## Blood metabolites in adolescent girls with and without PCOS during an insulin clamp and an oral glucose tolerance test (negative ion mode)

Adolescent girls with polycystic ovary syndrome (PCOS) and girls without it gave EDTA blood samples at the start and at 270 minutes of an insulin clamp. They also gave samples fasting and 120 minutes after drinking a standard glucose load in an oral glucose tolerance test. During both procedures insulin rises, and insulin suppresses lipolysis in fat tissue. PCOS is commonly accompanied by insulin resistance and excess androgens.

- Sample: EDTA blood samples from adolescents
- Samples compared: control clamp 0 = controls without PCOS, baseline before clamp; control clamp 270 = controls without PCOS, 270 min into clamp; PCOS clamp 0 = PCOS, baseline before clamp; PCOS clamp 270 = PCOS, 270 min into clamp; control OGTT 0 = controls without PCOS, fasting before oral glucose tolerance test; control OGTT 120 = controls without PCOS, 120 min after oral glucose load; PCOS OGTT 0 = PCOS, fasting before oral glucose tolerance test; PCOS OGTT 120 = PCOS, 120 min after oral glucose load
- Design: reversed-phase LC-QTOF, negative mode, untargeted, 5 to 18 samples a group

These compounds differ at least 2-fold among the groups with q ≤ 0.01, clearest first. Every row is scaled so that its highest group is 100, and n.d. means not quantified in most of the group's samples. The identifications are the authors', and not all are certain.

name	control clamp 0	control clamp 270	PCOS clamp 0	PCOS clamp 270	control OGTT 0	control OGTT 120	PCOS OGTT 0	PCOS OGTT 120
FA 20:1	100	6	58	4	68	14	66	12
Oleic acid	100	4	71	4	82	9	78	10
Palmitoleic acid	100	8	79	10	68	14	87	25
Myristoleic acid	100	8	88	9	66	15	87	17
Palmitic acid	100	10	62	10	81	14	72	16
Linoleic acid	51	9	78	8	41	24	100	26
Erucic acid	100	15	62	12	65	28	64	24
Docosahexaenoic acid	92	15	78	14	66	19	100	30
Lauric acid	100	19	74	18	74	25	80	28
Phytanic acid	100	18	53	15	70	27	75	31
Nervonic acid	100	27	74	21	74	44	78	45
Arachidonic acid	59	20	58	16	44	31	100	54
Tricosanoic acid	32	69	39	100	34	51	42	54
Uric acid	84	26	100	65	33	56	71	78
Valine	80	29	100	71	70	53	64	56
Tridecanoic acid	87	94	46	60	70	100	50	68
Malic acid	79	43	100	78	48	64	84	86

Long-chain free fatty acids, including oleic, palmitic, palmitoleic and nervonic acids, are much lower at 270 minutes of the clamp and 120 minutes after the glucose drink than at the matching baseline, in both groups. This fits insulin's suppression of lipolysis.